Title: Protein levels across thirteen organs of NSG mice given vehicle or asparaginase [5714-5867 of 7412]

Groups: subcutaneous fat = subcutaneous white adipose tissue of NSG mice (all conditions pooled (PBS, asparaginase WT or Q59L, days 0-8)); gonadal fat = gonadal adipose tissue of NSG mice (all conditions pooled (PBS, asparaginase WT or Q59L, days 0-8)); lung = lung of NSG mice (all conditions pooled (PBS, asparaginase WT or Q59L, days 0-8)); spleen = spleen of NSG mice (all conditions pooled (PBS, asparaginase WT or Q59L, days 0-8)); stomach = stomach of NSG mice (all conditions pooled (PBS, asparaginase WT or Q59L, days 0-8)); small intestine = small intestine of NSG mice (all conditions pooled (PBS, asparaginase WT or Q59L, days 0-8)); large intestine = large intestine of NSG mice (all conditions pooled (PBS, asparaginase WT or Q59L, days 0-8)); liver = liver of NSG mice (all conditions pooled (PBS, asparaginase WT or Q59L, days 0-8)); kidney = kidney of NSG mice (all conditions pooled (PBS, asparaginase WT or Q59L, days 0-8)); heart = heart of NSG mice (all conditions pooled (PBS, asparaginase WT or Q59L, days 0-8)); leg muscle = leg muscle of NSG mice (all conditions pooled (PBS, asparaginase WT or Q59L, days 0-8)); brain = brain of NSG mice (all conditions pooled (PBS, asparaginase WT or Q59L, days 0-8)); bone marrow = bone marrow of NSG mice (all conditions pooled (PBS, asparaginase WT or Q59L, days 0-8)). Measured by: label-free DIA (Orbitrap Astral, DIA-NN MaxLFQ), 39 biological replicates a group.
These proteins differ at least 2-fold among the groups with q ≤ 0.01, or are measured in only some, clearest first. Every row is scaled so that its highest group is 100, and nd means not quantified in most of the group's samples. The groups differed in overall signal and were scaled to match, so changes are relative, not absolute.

symbol,name,subcutaneous fat,gonadal fat,lung,spleen,stomach,small intestine,large intestine,liver,kidney,heart,leg muscle,brain,bone marrow
Kctd10,BTB/POZ domain-containing adapter for CUL3-mediated RhoA degradation protein 3,49,54,100,51,52,85,64,44,81,86,nd,44,41
Ppp1r21,Protein phosphatase 1 regulatory subunit 21,58,56,67,70,54,57,41,44,100,nd,nd,99,81
Gipc1,PDZ domain-containing protein GIPC1,41,42,58,77,78,64,57,50,71,58,56,100,77
Tubgcp2,Gamma-tubulin complex component 2,50,49,75,92,44,nd,41,49,41,nd,nd,100,100
Stac2,SH3 and cysteine-rich domain-containing protein 2,48,45,nd,nd,49,nd,41,75,100,nd,nd,86,nd
Ufsp2,Ufm1-specific protease 2,69,77,66,62,93,74,69,100,88,41,56,62,58
Prkab1,5'-AMP-activated protein kinase subunit beta-1,41,44,60,83,47,61,75,66,69,63,100,46,77
Rnase4,Ribonuclease 4,100,78,90,41,58,nd,73,nd,41,nd,58,nd,nd
Eef1b,Elongation factor 1-beta,91,81,41,63,100,81,94,75,73,74,63,57,66
Grk6,G protein-coupled receptor kinase 6,61,49,59,66,51,41,52,45,nd,nd,nd,77,100
Sec24b,"SEC24 homolog B, COPII coat complex component",68,70,68,100,57,41,49,52,46,54,55,81,93
Phrf1,PHD and RING finger domain-containing protein 1,28,41,51,51,38,100,59,59,54,nd,nd,49,44
Sf3b3,Splicing factor 3B subunit 3,69,65,65,77,66,86,90,60,57,51,41,60,100
Ugt8,2-hydroxyacylsphingosine 1-beta-galactosyltransferase,nd,nd,nd,nd,33,nd,nd,nd,72,nd,nd,100,nd
Plxnd1,Plexin-D1,63,76,100,66,40,nd,38,44,75,82,nd,81,50
Lbh,Protein LBH,44,nd,57,nd,59,43,42,38,46,100,nd,78,nd
Slc4a1ap,"Solute carrier family 4 (anion exchanger), member 1, adaptor protein",72,58,38,79,44,80,57,100,77,80,nd,75,81
Pdcd6ip,Programmed cell death 6-interacting protein,53,62,100,97,79,53,71,46,54,52,41,71,81
Josd2,Josephin-2,nd,nd,42,98,41,nd,nd,nd,nd,nd,nd,100,97
Tbc1d8b,TBC1 domain family member 8B,45,42,65,41,100,86,68,48,59,nd,nd,44,44
Nfkb2,Nuclear factor NF-kappa-B p100 subunit,49,43,56,58,36,43,46,31,60,100,nd,25,44
Cnot7,CCR4-NOT transcription complex subunit 7,43,57,48,60,53,69,67,43,42,41,nd,100,72
Uba5,Ubiquitin-like modifier-activating enzyme 5,59,64,80,69,75,72,59,50,50,44,41,100,62
Eif3i,Eukaryotic translation initiation factor 3 subunit I,69,75,46,50,83,100,80,74,50,53,56,41,63
Bloc1s4,Biogenesis of lysosome-related organelles complex 1 subunit 4,60,65,42,nd,47,nd,41,93,100,97,nd,47,nd
Polr2a,DNA-directed RNA polymerase II subunit RPB1,50,50,68,90,60,72,67,56,56,43,42,41,100
Stx4,Syntaxin-4,87,100,81,54,54,52,58,46,45,48,57,44,41
Snrpb2,U2 small nuclear ribonucleoprotein B'',55,42,62,83,66,100,90,63,61,41,nd,45,89
Ube2m,NEDD8-conjugating enzyme Ubc12,56,58,46,61,66,100,51,41,56,77,87,98,69
Lamtor3,Ragulator complex protein LAMTOR3,99,100,65,95,56,41,68,47,73,71,69,64,91
Syne3,Nesprin-3,51,48,60,81,52,nd,39,nd,nd,nd,nd,76,100
Cdkn2aip,CDKN2A-interacting protein,44,45,65,63,62,75,57,100,58,41,nd,69,59
Rpap3,RNA polymerase II-associated protein 3,61,61,60,72,51,100,57,87,68,41,nd,57,70
Duox2,NAD(P)H oxidase (H2O2-forming),nd,nd,nd,nd,35,78,30,nd,100,nd,nd,nd,nd
Trip11,Thyroid hormone receptor interactor 11,78,85,49,56,80,85,91,100,88,62,56,41,59
Dbr1,Lariat debranching enzyme,nd,37,43,100,52,50,78,nd,nd,nd,nd,37,98
Top3b,DNA topoisomerase 3-beta-1,46,41,72,79,60,53,63,64,49,45,64,54,100
Ep300,Histone acetyltransferase p300,49,41,60,87,51,100,50,45,59,nd,nd,50,92
Arid4b,AT-rich interactive domain-containing protein 4B,nd,nd,12,nd,nd,100,nd,nd,13,nd,nd,17,nd
Nkap,NF-kappa-B-activating protein,46,36,58,65,49,100,60,39,42,nd,nd,27,53
Spats2l,SPATS2-like protein,nd,42,29,nd,57,100,32,nd,nd,nd,nd,39,nd
Dhx30,ATP-dependent RNA helicase DHX30,50,44,56,100,59,58,45,41,47,51,nd,89,96
Stk38l,Serine/threonine-protein kinase 38-like,59,60,71,49,68,65,82,43,49,41,45,100,49
Abhd4,(Lyso)-N-acylphosphatidylethanolamine lipase,73,97,70,71,54,nd,41,53,52,nd,nd,100,58
Fbxo22,F-box only protein 22,60,58,58,80,63,62,63,76,89,79,38,100,76
Pard3,Partitioning defective 3 homolog,58,43,100,41,75,88,63,96,71,47,80,50,nd
Anapc1,Anaphase-promoting complex subunit 1,64,59,98,91,69,79,74,45,41,nd,nd,66,100
Spint1,Kunitz-type protease inhibitor 1,nd,nd,nd,nd,40,100,76,nd,36,nd,nd,nd,nd
Bop1,Ribosome biogenesis protein BOP1,75,68,54,97,79,97,95,100,63,41,nd,47,89
Prxl2c,Peroxiredoxin-like 2C,64,89,nd,nd,41,nd,54,nd,nd,nd,nd,100,nd
Nek3,Serine/threonine-protein kinase Nek3,38,31,40,nd,31,100,35,43,46,nd,nd,nd,nd
Naa16,"N-alpha-acetyltransferase 16, NatA auxiliary subunit",36,nd,100,61,44,62,38,62,56,nd,nd,nd,64
Dlg5,Disks large homolog 5,nd,nd,100,nd,nd,nd,41,nd,75,nd,nd,45,nd
Txnrd3,Thioredoxin reductase 3,49,62,nd,nd,36,nd,30,nd,63,100,nd,35,nd
Naa25,"N-alpha-acetyltransferase 25, NatB auxiliary subunit",42,44,55,77,69,81,50,45,48,42,46,68,100
Mettl27,Methyltransferase like 27,63,74,42,nd,nd,46,47,83,100,nd,nd,nd,59
Casp2,Caspase-2,nd,nd,45,94,36,nd,62,nd,nd,nd,nd,nd,100
Minpp1,Multiple inositol polyphosphate phosphatase 1,51,46,44,78,45,nd,85,59,42,71,100,45,78
Smarcal1,SWI/SNF-related matrix-associated actin-dependent regulator of chromatin subfamily A-like protein 1,nd,38,51,59,57,47,41,49,nd,nd,nd,91,100
Polr2h,"DNA-directed RNA polymerases I, II, and III subunit RPABC3",81,97,56,84,100,41,93,73,56,68,81,79,67
Akap8l,A-kinase anchor protein 8-like,nd,30,35,57,nd,nd,30,43,39,100,nd,50,40
Abca5,Cholesterol transporter ABCA5,nd,nd,95,nd,28,nd,nd,nd,nd,100,nd,89,nd
Gtf3c1,General transcription factor 3C polypeptide 1,52,42,91,100,68,63,61,63,50,nd,nd,49,89
Znrf2,E3 ubiquitin-protein ligase ZNRF2,73,85,nd,nd,47,nd,42,58,100,nd,nd,nd,nd
Ankh,Mineralization regulator ANKH,nd,nd,nd,35,42,nd,40,nd,nd,66,nd,100,40
Bad,Bcl2-associated agonist of cell death,32,37,30,nd,39,nd,44,nd,100,45,nd,57,nd
Ddx3y,ATP-dependent RNA helicase DDX3Y,58,63,74,68,90,55,72,100,62,42,61,62,90
Lpcat4,Lysophospholipid acyltransferase LPCAT4,nd,nd,nd,29,52,nd,nd,nd,nd,nd,nd,100,61
Ddb1,DNA damage-binding protein 1,67,72,45,50,42,48,48,44,42,71,100,65,58
Agtpbp1,Cytosolic carboxypeptidase 1,nd,nd,23,28,37,nd,nd,nd,nd,nd,nd,100,44
Commd1,COMM domain-containing protein 1,79,79,62,58,77,56,75,80,100,54,42,77,46
Cars1,"Cysteine--tRNA ligase, cytoplasmic",52,52,48,75,69,91,57,76,42,55,100,68,86
Cert1,Ceramide transfer protein,71,76,99,45,87,95,81,69,100,42,82,59,66
Noa1,Nitric oxide-associated protein 1,44,45,nd,65,50,100,52,nd,60,66,nd,40,57
Hnf1a,Hepatocyte nuclear factor 1-alpha,nd,nd,nd,nd,nd,92,34,78,100,nd,nd,nd,nd
Cnot10,CCR4-NOT transcription complex subunit 10,43,42,68,84,65,51,56,63,55,nd,nd,59,100
Pde12,"2',5'-phosphodiesterase 12",87,80,42,78,73,75,80,69,62,45,59,67,100
Bcas1,Breast carcinoma-amplified sequence 1 homolog,34,nd,nd,nd,30,26,57,nd,nd,nd,nd,100,nd
Cpsf1,Cleavage and polyadenylation specificity factor subunit 1,63,69,73,100,67,68,85,97,76,42,42,55,100
Slc27a3,Long-chain fatty acid transport protein 3,57,43,100,54,35,nd,nd,nd,nd,nd,nd,51,nd
Tacc1,Transforming acidic coiled-coil-containing protein 1,96,100,67,70,48,46,42,48,42,47,nd,82,68
Smarce1,SWI/SNF-related matrix-associated actin-dependent regulator of chromatin subfamily E member 1,55,51,61,50,72,100,85,59,81,48,42,56,69
Otud4,OTU domain-containing protein 4,51,52,72,65,53,85,57,80,66,84,100,42,69
Cacna1c,Voltage-dependent L-type calcium channel subunit alpha-1C,nd,48,34,24,18,nd,25,100,nd,27,nd,25,nd
Cct2,T-complex protein 1 subunit beta,52,59,68,85,64,55,65,54,60,42,43,94,100
Scgn,Secretagogin,nd,nd,nd,nd,42,95,100,nd,nd,nd,nd,nd,nd
Atf7ip,Activating transcription factor 7-interacting protein 1,nd,nd,59,83,nd,nd,63,nd,nd,nd,nd,33,100
Gtf3c5,General transcription factor 3C polypeptide 5,42,44,71,100,61,nd,61,42,54,nd,nd,46,91
Yme1l1,ATP-dependent zinc metalloprotease YME1L1,70,69,42,87,70,43,76,65,85,100,88,62,97
Clns1a,Methylosome subunit pICln,64,79,42,75,58,73,90,93,87,77,96,68,100
Sorcs2,VPS10 domain-containing receptor SorCS2,nd,nd,46,nd,30,nd,31,nd,nd,nd,nd,100,nd
Lrrn4,Leucine-rich repeat neuronal protein 4,nd,100,42,55,nd,nd,38,nd,nd,59,nd,nd,nd
Supt16h,FACT complex subunit SPT16,58,59,73,68,80,100,94,69,56,42,nd,52,83
Arid1a,AT-rich interactive domain-containing protein 1A,42,47,70,64,65,100,60,53,68,nd,nd,54,75
Trmt5,tRNA (guanine(37)-N(1))-methyltransferase,65,65,50,83,42,80,59,62,52,50,nd,43,100
Cstf2,Cleavage stimulation factor subunit 2,67,70,70,42,70,76,98,99,100,49,43,58,50
Cpsf3,Cleavage and polyadenylation specificity factor subunit 3,60,61,62,91,67,66,64,63,67,42,61,48,100
Wdr6,tRNA (34-2'-O)-methyltransferase regulator WDR6,61,79,71,99,59,nd,47,50,42,nd,nd,81,100
Tor2a,Torsin-2A,79,100,55,47,45,42,61,79,57,nd,nd,43,59
Dhcr7,7-dehydrocholesterol reductase,41,44,34,47,52,82,46,100,nd,nd,nd,43,62
Tcof1,Treacle protein,64,60,68,55,49,100,82,63,54,45,48,52,42
Rab22a,Ras-related protein Rab-22A,62,54,55,49,47,58,41,nd,82,60,nd,100,41
Adgrl2,Adhesion G protein-coupled receptor L2,54,47,100,nd,55,42,45,92,82,55,nd,77,43
Ik,Protein Red,57,48,63,66,56,88,100,90,82,42,52,66,68
Smg1,Serine/threonine-protein kinase SMG1,69,57,59,100,58,67,55,42,59,nd,nd,61,97
Mb21d2,Nucleotidyltransferase MB21D2,nd,nd,49,nd,40,nd,29,nd,49,nd,nd,100,nd
Wwp2,NEDD4-like E3 ubiquitin-protein ligase WWP2,51,42,64,99,71,75,95,44,88,50,nd,60,100
Eif2s2,Eukaryotic translation initiation factor 2 subunit 2,50,52,42,51,56,98,61,100,74,53,61,44,53
Itfg1,T-cell immunomodulatory protein,66,57,55,38,45,42,44,56,48,44,nd,100,nd
Siae,Sialate O-acetylesterase,nd,29,nd,31,nd,nd,37,100,nd,nd,nd,nd,42
Cmklr1,Chemerin-like receptor 1,79,77,100,42,nd,nd,nd,nd,nd,nd,nd,nd,nd
Eloa,Elongin-A,46,45,46,47,36,100,44,80,52,nd,nd,41,50
Washc1,WASH complex subunit 1,77,58,83,51,48,49,59,100,93,42,nd,83,49
Ercc4,DNA repair endonuclease XPF,nd,62,61,78,41,nd,37,nd,nd,nd,nd,72,100
Psme3ip1,PSME3-interacting protein,68,65,49,42,81,93,98,100,85,nd,71,66,51
Rapgef6,Rap guanine nucleotide exchange factor (GEF) 6,61,39,63,74,36,nd,40,nd,nd,nd,nd,56,100
Usp47,Ubiquitin carboxyl-terminal hydrolase 47,45,52,52,57,50,68,55,66,56,42,100,56,62
Brd7,Bromodomain-containing protein 7,49,53,74,72,42,100,61,76,65,100,nd,40,82
Igbp1,Immunoglobulin-binding protein 1,64,63,51,52,53,63,51,71,74,90,100,42,52
Tgfbrap1,Transforming growth factor-beta receptor-associated protein 1,63,62,84,78,64,nd,42,64,58,nd,nd,100,69
Rbbp7,Histone-binding protein RBBP7,55,57,56,84,72,87,95,42,62,56,53,51,100
Ptrh2,"Peptidyl-tRNA hydrolase 2, mitochondrial",77,78,42,98,93,66,76,80,59,44,43,69,100
Tuft1,Tuftelin,nd,nd,34,nd,100,61,55,54,63,nd,nd,nd,nd
Stub1,E3 ubiquitin-protein ligase CHIP,85,86,54,43,48,63,50,54,45,87,59,100,47
Hgh1,Protein HGH1 homolog,66,74,49,75,70,72,58,75,50,55,51,43,100
Lrch4,Leucine-rich repeat and calponin homology domain-containing protein 4,nd,nd,51,72,41,nd,43,nd,nd,nd,nd,nd,100
Scn3b,Sodium channel regulatory subunit beta-3,nd,nd,100,nd,nd,nd,nd,nd,nd,nd,nd,43,nd
Dnmt3a,DNA (cytosine-5)-methyltransferase 3A,nd,nd,46,46,40,100,46,nd,49,nd,nd,57,98
Cpne6,Copine-6,14,nd,nd,nd,nd,nd,nd,nd,nd,nd,nd,100,nd
Slc40a1,Ferroportin,nd,nd,nd,100,nd,nd,nd,nd,nd,nd,nd,nd,43
Ahctf1,Protein ELYS,49,52,68,68,51,69,56,100,72,nd,nd,39,72
Capza1,F-actin-capping protein subunit alpha-1,82,76,96,94,57,71,76,58,69,55,49,43,100
Ccdc68,Coiled-coil domain-containing protein 68,nd,nd,100,nd,38,54,57,nd,nd,nd,nd,nd,nd
Fubp1,Far upstream element-binding protein 1,80,69,70,43,50,70,88,69,88,76,58,100,79
Larp1,La-related protein 1,49,53,49,88,70,96,71,100,67,43,67,88,71
Znf598,E3 ubiquitin-protein ligase ZNF598,55,57,55,59,48,88,68,100,58,39,63,59,61
Angel2,Protein angel homolog 2,55,45,43,47,43,100,66,nd,50,91,nd,90,51
Dnajc11,DnaJ homolog subfamily C member 11,53,48,43,52,63,67,49,57,64,100,77,94,48
Scyl1,N-terminal kinase-like protein,44,43,76,77,76,69,88,63,63,nd,nd,100,64
Strn,Striatin,55,58,60,66,45,52,45,46,43,50,nd,100,66
Skic3,Superkiller complex protein 3,58,54,94,81,97,100,66,51,50,43,nd,66,73
Tp53bp2,Apoptosis-stimulating of p53 protein 2,nd,40,100,42,32,46,39,51,52,nd,nd,35,nd
Dhrs7c,Dehydrogenase/reductase SDR family member 7C,nd,nd,nd,nd,nd,nd,nd,nd,nd,43,100,nd,nd
Chd1,Chromodomain-helicase-DNA-binding protein 1,nd,nd,46,nd,46,100,38,nd,nd,nd,nd,46,50
Gramd4,GRAM domain-containing protein 4,57,71,70,35,73,81,44,nd,46,nd,nd,100,34
Csnk2a1,Casein kinase II subunit alpha,46,51,43,55,44,67,69,46,49,52,68,100,71
Ppwd1,Peptidylprolyl isomerase domain and WD repeat-containing protein 1,73,66,46,95,68,89,82,56,62,nd,58,43,100
Fmc1,Protein FMC1 homolog,55,50,nd,nd,43,nd,nd,nd,nd,100,nd,nd,nd
Naaladl2,N-acetylated alpha-linked acidic dipeptidase-like 2,nd,nd,37,nd,58,nd,39,100,nd,nd,nd,31,nd
Rsl1d1,Ribosomal L1 domain-containing protein 1,43,57,47,92,69,84,80,100,54,92,nd,46,96
Rmnd5a,E3 ubiquitin-protein ligase RMND5A,51,43,52,84,49,76,46,61,56,nd,nd,98,100
Stk26,Serine/threonine-protein kinase 26,nd,36,48,41,58,nd,47,nd,nd,nd,nd,nd,100
Cog5,Conserved oligomeric Golgi complex subunit 5,54,64,86,93,91,97,90,61,43,56,nd,63,100
Synpo2l,Synaptopodin 2-like protein,nd,nd,nd,nd,nd,nd,nd,nd,nd,43,100,nd,nd